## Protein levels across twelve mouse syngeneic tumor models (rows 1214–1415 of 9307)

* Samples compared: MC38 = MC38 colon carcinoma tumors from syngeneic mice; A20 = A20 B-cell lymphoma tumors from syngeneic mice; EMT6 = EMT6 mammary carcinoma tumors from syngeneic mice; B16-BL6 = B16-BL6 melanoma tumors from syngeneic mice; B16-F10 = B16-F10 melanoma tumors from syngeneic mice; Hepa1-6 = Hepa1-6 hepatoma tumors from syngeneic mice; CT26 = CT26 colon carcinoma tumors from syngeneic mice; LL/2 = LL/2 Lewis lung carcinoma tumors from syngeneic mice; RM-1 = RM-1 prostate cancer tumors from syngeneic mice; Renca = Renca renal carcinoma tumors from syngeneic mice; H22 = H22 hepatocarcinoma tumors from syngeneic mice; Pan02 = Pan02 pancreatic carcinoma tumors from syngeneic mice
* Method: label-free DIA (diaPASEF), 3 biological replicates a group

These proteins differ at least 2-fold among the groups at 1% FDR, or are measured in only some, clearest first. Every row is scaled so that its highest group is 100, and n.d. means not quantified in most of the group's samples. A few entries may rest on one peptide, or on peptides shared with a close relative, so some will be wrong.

gene name	protein	MC38	A20	EMT6	B16-BL6	B16-F10	Hepa1-6	CT26	LL/2	RM-1	Renca	H22	Pan02
Calu	Calumenin	59	13	88	84	58	28	100	36	69	23	56	37
Ca2	Carbonic anhydrase 2	3	5	11	15	19	100	6	8	6	18	6	6
Mettl9	Protein-L-histidine N-pros-methyltransferase	57	19	32	91	100	22	34	23	44	44	12	37
Sdf2l1	Stromal cell-derived factor 2-like protein 1	23	46	25	48	87	9	21	27	20	100	21	29
Serpina3k	Serine protease inhibitor A3K	11	17	81	30	12	24	33	6	19	27	100	28
Abcc3	ATP-binding cassette sub-family C member 3	31	13	55	16	11	85	27	17	10	100	19	63
Tdrkh	Tudor and KH domain-containing protein	8	6	7	95	100	5	6	13	2	5	9	10
Grap	GRB2-related adapter protein	5	100	8	11	5	5	7	8	19	3	14	5
Adgrg1	Adhesion G-protein coupled receptor G1	n.d.	12	11	75	100	60	n.d.	9	50	22	5	8
Abcb7	Iron-sulfur clusters transporter ABCB7, mitochondrial	13	60	18	87	100	20	25	24	16	33	33	13
Fam3c	Protein FAM3C	27	21	46	53	100	67	19	26	36	79	10	60
Lactb	Serine beta-lactamase-like protein LACTB, mitochondrial	22	33	20	37	100	18	16	26	11	97	40	20
C9	Complement component C9	7	10	69	23	10	24	22	7	30	14	100	31
Antxr2	Anthrax toxin receptor 2	64	12	60	34	37	20	100	100	72	82	15	70
Nfatc1	Nuclear factor of activated T-cells, cytoplasmic 1	39	100	69	15	10	51	34	41	21	37	24	89
Itgav	Integrin alpha-V	48	10	78	42	72	36	52	39	67	71	22	100
Mlycd	Malonyl-CoA decarboxylase, mitochondrial	18	50	26	38	45	36	42	28	18	100	12	25
Lsp1	Lymphocyte-specific protein 1	19	100	45	7	8	13	21	24	23	26	38	39
Poglut1	Protein O-glucosyltransferase 1	94	67	64	77	91	15	43	65	73	13	56	100
Bax	Apoptosis regulator BAX	33	100	54	59	51	43	64	31	32	10	40	43
Meis1	Homeobox protein Meis1	8	12	12	14	12	7	9	10	23	n.d.	10	100
Irf5	Interferon regulatory factor 5	34	100	26	4	4	26	15	28	21	19	30	39
Fcgr4	Low affinity immunoglobulin gamma Fc region receptor III-A	100	16	47	6	9	29	54	82	17	11	37	67
Vcan	Versican core protein	4	5	100	8	7	13	9	33	14	8	32	15
Wdfy3	WD repeat and FYVE domain-containing protein 3	77	14	64	57	44	52	51	54	52	75	49	100
Ptpn12	Tyrosine-protein phosphatase non-receptor type 12	42	16	86	27	18	70	49	36	100	53	96	63
Pals1	Protein PALS1	32	17	62	100	88	53	13	59	77	35	21	37
Ppp1r13l	RelA-associated inhibitor	32	11	67	28	26	100	41	23	37	53	84	37
Tcp11l1	T-complex protein 11-like protein 1	18	8	52	48	28	14	23	24	32	100	19	57
Arhgap18	Rho GTPase-activating protein 18	49	12	49	79	35	89	100	74	87	33	85	42
Palmd	Palmdelphin	7	8	8	5	7	100	8	7	6	7	9	11
Rbbp9	Serine hydrolase RBBP9	42	8	66	35	21	92	71	60	74	50	47	100
Mprip	Myosin phosphatase Rho-interacting protein	14	14	32	38	51	43	19	23	30	15	49	100
P18528	Ig heavy chain V region 6.96	9	4	38	10	7	11	18	12	5	13	100	23
Tnfrsf23	Tumor necrosis factor receptor superfamily member 23	9	5	57	5	12	8	100	18	66	27	15	31
Armcx3	Armadillo repeat-containing X-linked protein 3	100	13	11	30	40	9	8	13	9	47	10	12
Ikzf3	Zinc finger protein Aiolos	2	100	3	n.d.	n.d.	3	3	3	2	2	<1	2
Ctif	CBP80/20-dependent translation initiation factor	48	7	100	38	19	40	30	19	32	31	11	64
Arhgap5	Rho GTPase-activating protein 5	75	13	87	84	56	62	57	100	69	59	56	78
Dars2	Aspartate--tRNA ligase, mitochondrial	18	100	12	48	60	36	25	45	26	46	43	30
Gale	UDP-glucose 4-epimerase	12	17	35	26	13	100	22	30	30	25	45	20
Neu1	Sialidase-1	34	15	19	53	83	60	12	30	43	100	16	28
Fgfr1	Fibroblast growth factor receptor 1	33	7	38	7	n.d.	13	19	100	42	30	8	26
Dap	Death-associated protein 1	13	5	100	10	10	9	65	8	27	22	15	25
Macrod1	ADP-ribose glycohydrolase MACROD1	18	33	50	39	38	75	72	31	15	13	34	100
Slc25a33	Solute carrier family 25 member 33	34	85	9	42	48	18	54	26	21	100	16	6
Krt20	Keratin, type I cytoskeletal 20	2	n.d.	2	4	5	100	4	n.d.	13	4	n.d.	2
Gsn	Gelsolin	21	10	80	53	32	45	50	39	44	62	100	54
Tars1	Threonine--tRNA ligase 1, cytoplasmic	71	32	33	26	17	36	51	15	26	100	52	29
Diaph2	Protein diaphanous homolog 2	100	15	73	25	17	94	19	66	69	27	38	98
Ly6g	Lymphocyte antigen 6G	n.d.	1	100	n.d.	n.d.	<1	20	3	2	12	49	3
Hspa12b	Heat shock 70 kDa protein 12B	32	11	16	20	19	18	14	73	100	10	10	15
Thrb	Thyroid hormone receptor beta	6	4	33	24	12	38	17	7	6	31	100	31
Casp3	Caspase-3	29	23	60	23	12	70	48	80	92	27	100	40
Hells	Lymphocyte-specific helicase	46	100	19	27	24	13	24	28	17	15	27	11
Myo10	Unconventional myosin-X	100	13	51	92	96	90	35	26	61	70	45	51
Hhat	Protein-cysteine N-palmitoyltransferase HHAT	17	5	97	28	36	22	100	59	17	15	12	13
Fpgt	Fucose-1-phosphate guanylyltransferase	13	29	40	n.d.	n.d.	16	100	8	12	51	68	10
Ido1	Indoleamine 2,3-dioxygenase 1	6	6	4	9	4	100	14	5	4	5	17	13
Ttc38	Tetratricopeptide repeat protein 38	18	25	22	28	24	78	11	19	8	73	13	100
Serpina3n	Serine protease inhibitor A3N	9	9	61	33	14	25	25	7	59	31	100	29
Ift25	Intraflagellar transport protein 25 homolog	63	20	55	27	10	53	30	46	54	37	100	55
Amacr	Alpha-methylacyl-CoA racemase	47	17	33	82	91	23	59	20	12	100	35	23
Plek	Pleckstrin	63	100	68	11	15	36	38	53	21	47	56	72
Sytl5	Synaptotagmin-like protein 5	2	n.d.	n.d.	17	21	n.d.	54	n.d.	24	n.d.	100	11
Htra2	Serine protease HTRA2, mitochondrial	54	33	52	40	90	100	53	84	39	13	54	36
C1qa	Complement C1q subcomponent subunit A	55	21	59	13	8	47	39	36	19	31	35	100
S100a11	Protein S100-A11	34	6	100	17	9	46	83	33	63	32	65	51
Rgcc	Regulator of cell cycle RGCC	100	11	35	21	20	7	5	14	7	7	14	21
Col6a1	Collagen alpha-1(VI) chain	100	19	39	25	32	49	4	34	12	21	37	60
Ddb2	DNA damage-binding protein 2	14	68	23	15	15	64	29	8	12	100	42	12
Sting1	Stimulator of interferon genes protein	36	48	41	8	28	32	42	54	100	37	13	52
Fnbp1	Formin-binding protein 1	46	100	62	15	11	43	37	47	58	56	66	79
Mgst1	Microsomal glutathione S-transferase 1	7	7	21	13	7	15	3	8	5	100	13	18
Hpgds	Hematopoietic prostaglandin D synthase	25	5	9	100	33	8	10	14	5	28	6	34
Gmfg	Glia maturation factor gamma	62	65	73	19	11	72	46	73	39	69	76	100
Vat1	Synaptic vesicle membrane protein VAT-1 homolog	61	13	36	80	73	43	30	30	31	100	42	40
Mars2	Methionine--tRNA ligase, mitochondrial	90	44	15	100	93	86	54	97	32	33	87	23
Amotl1	Angiomotin-like protein 1	28	23	18	46	100	11	56	62	41	8	19	16
Stk3	Serine/threonine-protein kinase 3	73	14	88	52	35	62	70	44	71	40	74	100
Dhcr7	7-dehydrocholesterol reductase	27	24	15	60	100	9	18	20	17	18	7	13
Kcnn4	Intermediate conductance calcium-activated potassium channel protein 4	84	39	19	8	14	41	100	32	22	11	34	17
Capns1	Calpain small subunit 1	60	15	93	25	19	74	84	54	75	66	100	94
Rgl3	Ral guanine nucleotide dissociation stimulator-like 3	67	11	55	77	77	16	8	27	10	100	n.d.	44
Igkv5-48	Immunoglobulin kappa variable 5-48	8	2	17	6	7	15	10	12	10	21	100	52
Bscl2	Seipin	17	29	26	6	31	10	13	23	19	100	13	27
Mapkapk3	MAP kinase-activated protein kinase 3	30	15	34	44	29	100	12	39	51	17	59	71
Nudt12	NAD-capped RNA hydrolase NUDT12	37	7	11	83	100	52	21	17	23	12	10	10
Phyhd1	Phytanoyl-CoA dioxygenase domain-containing protein 1	18	9	24	13	8	25	40	21	13	33	24	100
Cers6	Ceramide synthase 6	89	23	20	24	100	72	60	80	88	15	85	45
Shmt1	Serine hydroxymethyltransferase, cytosolic	30	100	13	37	15	64	35	28	51	13	67	14
Cd200	OX-2 membrane glycoprotein	15	100	17	10	12	18	11	16	15	8	15	12
Tmc6	Transmembrane channel-like protein 6	9	36	11	47	100	23	9	6	18	9	13	12
Lrrn4cl	LRRN4 C-terminal-like protein	100	n.d.	18	15	24	6	12	6	5	33	11	5
Dock4	Dedicator of cytokinesis protein 4	39	17	63	15	17	64	26	32	21	22	14	100
Pdp1	[Pyruvate dehydrogenase [acetyl-transferring]]-phosphatase 1, mitochondrial	45	23	30	15	17	100	84	95	50	32	22	68
Slc11a2	Natural resistance-associated macrophage protein 2	35	12	24	69	100	7	41	18	10	32	30	19
Pcbd1	Pterin-4-alpha-carbinolamine dehydratase	n.d.	n.d.	6	n.d.	n.d.	100	n.d.	13	1	36	1	17
Luzp1	Leucine zipper protein 1	34	14	59	70	57	94	33	35	53	64	100	50
Tpm4	Tropomyosin alpha-4 chain	34	14	100	17	15	76	52	42	42	48	49	78
Dnmt3c	DNA (cytosine-5)-methyltransferase 3C	18	45	16	65	100	21	7	43	37	11	12	29
Nhp2	H/ACA ribonucleoprotein complex subunit 2	51	100	29	23	33	37	47	50	39	12	20	20
Plcb3	1-phosphatidylinositol 4,5-bisphosphate phosphodiesterase beta-3	55	15	69	38	22	63	78	73	50	31	62	100
Tmtc3	Protein O-mannosyl-transferase TMTC3	89	11	62	48	65	49	100	55	72	45	33	62
Pomgnt1	Protein O-linked-mannose beta-1,2-N-acetylglucosaminyltransferase 1	20	30	34	100	83	23	32	31	56	20	14	19
Sh3bgrl3	SH3 domain-binding glutamic acid-rich-like protein 3	73	38	56	19	12	43	48	68	63	29	32	100
P2rx4	P2X purinoceptor 4	24	15	19	28	31	30	17	26	7	100	23	27
Apbb2	Amyloid beta precursor protein binding family B member 2	60	8	53	42	25	27	100	56	82	32	88	56
Cdh17	Cadherin-17	n.d.	3	2	n.d.	n.d.	100	<1	n.d.	n.d.	n.d.	n.d.	<1
P01674	Ig kappa chain V-III region PC 2154	11	2	43	n.d.	3	6	12	6	1	7	100	32
Lgals9	Galectin-9	38	11	40	26	29	43	17	31	100	39	22	29
Srpra	Signal recognition particle receptor subunit alpha	22	31	26	51	100	26	28	16	25	18	26	19
Pyhin1	Pyrin and HIN domain-containing protein 1	78	54	36	8	11	81	24	70	100	13	57	81
Poglut2	Protein O-glucosyltransferase 2	71	14	53	100	98	33	43	50	59	89	34	54
Guf1	Translation factor Guf1, mitochondrial	38	40	22	100	92	17	62	52	31	15	35	22
Cdc42bpb	Serine/threonine-protein kinase MRCK beta	36	16	68	100	81	68	48	63	52	50	28	68
Rbms2	RNA-binding motif, single-stranded-interacting protein 2	66	7	63	48	31	66	35	55	34	98	100	50
Fetub	Fetuin-B	11	6	52	35	13	46	19	8	22	27	100	41
Adss2	Adenylosuccinate synthetase isozyme 2	45	35	51	25	12	82	100	79	46	30	78	54
Slc1a5	Neutral amino acid transporter B(0)	9	69	30	30	41	14	100	13	21	27	21	9
Rin3	Ras and Rab interactor 3	40	12	38	41	37	100	16	53	74	85	84	100
Tgfb3	Transforming growth factor beta-3 proprotein	45	5	45	19	18	20	15	31	35	44	25	100
Crtap	Cartilage-associated protein	73	10	100	75	71	60	25	35	54	41	43	60
Cfb	Complement factor B	11	8	59	28	10	43	24	8	21	26	100	40
Abcd4	Lysosomal cobalamin transporter ABCD4	41	19	64	23	41	11	68	45	100	48	30	70
Plxna4	Plexin-A4	31	15	35	92	100	20	34	45	23	32	28	41
Plcd3	1-phosphatidylinositol 4,5-bisphosphate phosphodiesterase delta-3	26	n.d.	37	13	8	100	65	40	43	31	54	35
Col7a1	Collagen alpha-1(VII) chain	41	9	100	15	12	9	22	24	34	17	14	96
Acsl5	Long-chain-fatty-acid--CoA ligase 5	14	75	61	46	48	95	100	77	50	48	17	55
Fkbp7	Peptidyl-prolyl cis-trans isomerase FKBP7	41	9	91	28	48	23	38	15	52	37	43	100
Arhgef5	Rho guanine nucleotide exchange factor 5	8	n.d.	95	12	12	100	8	17	44	52	65	39
Slc39a10	Zinc transporter ZIP10	36	100	25	72	92	12	23	63	33	18	37	33
Riox2	Ribosomal oxygenase 2	100	64	14	58	49	39	28	63	54	42	72	34
Serpina10	Protein Z-dependent protease inhibitor	6	9	80	27	13	33	25	9	34	23	100	18
Kcnab2	Voltage-gated potassium channel subunit beta-2	65	10	56	42	30	18	26	100	15	83	76	25
Cdca8	Borealin	46	100	20	29	31	22	32	44	28	18	49	10
Pdgfra	Platelet-derived growth factor receptor alpha	55	10	48	7	9	7	16	100	8	7	22	25
Orc3	Origin recognition complex subunit 3	41	100	26	27	45	28	42	42	20	35	42	11
Trip12	E3 ubiquitin-protein ligase TRIP12	66	69	59	93	100	64	47	56	94	48	14	80
Rex1bd	Required for excision 1-B domain-containing protein	100	22	17	13	17	14	12	11	15	8	21	11
Atp11c	Phospholipid-transporting ATPase 11C	92	100	41	73	95	10	41	64	50	40	49	52
Cmss1	Protein CMSS1	56	100	23	34	46	14	39	67	33	21	26	13
Nab2	NGFI-A-binding protein 2	25	12	61	18	14	51	100	30	76	31	23	64
Sfr1	Swi5-dependent recombination DNA repair protein 1 homolog	24	26	47	43	17	40	43	18	50	16	100	21
Cep170b	Centrosomal protein of 170 kDa protein B	16	11	52	64	41	100	37	18	20	75	44	71
Slc25a30	Kidney mitochondrial carrier protein 1	62	21	53	11	27	72	100	38	30	19	30	23
Satb2	DNA-binding protein SATB2	9	17	14	8	36	3	22	19	30	19	100	9
Vgll4	Transcription cofactor vestigial-like protein 4	8	5	28	25	20	100	5	12	28	13	35	18
Mug1	Murinoglobulin-1	15	14	69	44	19	25	31	8	26	30	100	32
Hapln1	Hyaluronan and proteoglycan link protein 1	<1	<1	n.d.	100	17	n.d.	n.d.	n.d.	n.d.	n.d.	n.d.	3
Cd59a	CD59A glycoprotein	3	100	18	3	15	25	6	4	3	75	9	43
Mrc1	Macrophage mannose receptor 1	40	3	32	22	11	21	46	100	21	61	32	42
Cdk18	Cyclin-dependent kinase 18	22	11	36	17	15	100	12	13	10	91	26	25
Rab31	Ras-related protein Rab-31	87	15	91	31	34	38	77	100	75	61	38	71
Fahd2a	Oxaloacetate tautomerase Fahd2a, mitochondrial	8	100	13	32	30	14	7	17	12	9	8	25
Macroh2a2	Core histone macro-H2A.2	7	6	13	8	9	13	6	6	21	9	15	100
H2-T23	H-2 class I histocompatibility antigen, D-37 alpha chain	37	94	71	10	13	57	36	47	87	41	100	78
Tbc1d4	TBC1 domain family member 4	30	32	65	76	67	31	36	52	15	100	43	60
Syde1	Rho GTPase-activating protein SYDE1	79	6	51	100	79	27	46	40	53	71	27	68
Proz	Vitamin K-dependent protein Z	8	5	33	20	14	16	18	4	9	8	100	10
Hspbap1	HSPB1-associated protein 1	64	37	32	14	11	71	46	79	61	66	100	35
B3glct	Beta-1,3-glucosyltransferase	67	25	39	100	67	12	18	59	77	44	44	49
Pgap1	GPI inositol-deacylase	34	71	18	38	41	100	20	23	11	72	38	51
Lpgat1	Acyl-CoA:lysophosphatidylglycerol acyltransferase 1	80	63	67	12	31	62	67	100	76	54	40	53
Utp11	Probable U3 small nucleolar RNA-associated protein 11	46	100	19	25	37	21	28	48	47	16	19	9
Rassf7	Ras association domain-containing protein 7	25	8	22	5	5	100	7	4	3	19	34	19
Pck2	Phosphoenolpyruvate carboxykinase [GTP], mitochondrial	58	42	25	20	28	16	63	13	39	100	15	23
Filip1l	Filamin A-interacting protein 1-like	21	12	25	12	10	46	25	25	41	32	24	100
Card9	Caspase recruitment domain-containing protein 9	17	9	23	6	7	13	12	17	9	100	19	19
Nt5dc3	5'-nucleotidase domain-containing protein 3	80	12	58	45	33	57	100	42	52	42	25	25
Slc4a8	Electroneutral sodium bicarbonate exchanger 1	8	6	n.d.	60	100	2	n.d.	n.d.	21	n.d.	n.d.	n.d.
Pla1a	Phospholipase A1 member A	14	8	100	10	10	73	12	10	23	86	39	84
Cryz	Quinone oxidoreductase	32	15	15	29	16	37	100	40	16	68	38	41
Pxk	PX domain-containing protein kinase-like protein	36	28	71	19	12	62	51	43	45	100	41	68
St6gal1	Beta-galactoside alpha-2,6-sialyltransferase 1	2	100	16	68	52	10	3	7	8	14	3	17
Vtn	Vitronectin	7	17	100	44	46	22	21	6	38	16	46	21
Glipr2	Golgi-associated plant pathogenesis-related protein 1	35	37	69	9	17	21	20	14	100	12	56	63
Gsr	Glutathione reductase, mitochondrial	45	28	100	26	15	64	42	95	64	64	70	36
Pak1	Serine/threonine-protein kinase PAK 1	32	31	74	13	14	100	27	30	52	21	59	72
Slc25a36	Solute carrier family 25 member 36	29	48	38	62	100	9	42	55	47	33	15	35
Ubap2	Ubiquitin-associated protein 2	14	16	14	37	31	32	13	15	33	18	100	8
Mapk3	Mitogen-activated protein kinase 3	42	17	50	26	17	100	39	31	34	44	34	63
Anpep	Aminopeptidase N	37	37	100	8	11	22	25	42	33	20	60	49
Abi2	Abl interactor 2	29	13	24	100	71	35	50	34	57	34	11	29
App	Amyloid-beta precursor protein	66	13	63	39	63	76	60	31	13	86	83	100
Dennd3	DENN domain-containing protein 3	31	100	41	23	21	79	11	13	24	54	16	33
Mxra7	Matrix-remodeling-associated protein 7	64	13	47	49	74	23	100	89	81	11	11	53
Saysd1	SAYSvFN domain-containing protein 1	8	100	35	88	53	65	82	46	11	15	36	77
Praf2	PRA1 family protein 2	82	45	67	80	75	9	53	37	49	30	48	100
Stxbp1	Syntaxin-binding protein 1	65	17	100	23	22	54	84	62	51	45	91	56
Eif4b	Eukaryotic translation initiation factor 4B	69	82	76	63	58	38	12	68	100	86	92	58
P4ha2	Prolyl 4-hydroxylase subunit alpha-2	46	8	100	94	69	43	42	15	46	59	46	92
Gbp5	Guanylate-binding protein 5	88	92	65	6	5	63	58	63	19	22	50	100
Enpep	Glutamyl aminopeptidase	8	8	9	17	99	35	8	9	9	100	7	8
Map3k5	Mitogen-activated protein kinase kinase kinase 5	15	20	35	54	32	49	53	13	30	100	24	54
Dhrsx	Polyprenol dehydrogenase	20	100	49	20	26	11	69	35	21	64	25	21
Pnpla7	Patatin-like phospholipase domain-containing protein 7	42	100	21	14	15	11	31	30	23	69	23	34
Hpx	Hemopexin	8	4	44	25	10	21	18	10	54	21	100	34
Utp14a	U3 small nucleolar RNA-associated protein 14 homolog A	61	100	20	55	69	33	41	37	72	26	44	10
Nipa1	Magnesium transporter NIPA1	26	7	56	77	100	7	69	55	45	7	18	41
Cemip2	Cell surface hyaluronidase	38	13	89	42	24	25	44	60	73	25	85	100
Dennd4c	DENN domain-containing protein 4C	49	19	44	27	22	54	61	33	45	100	64	39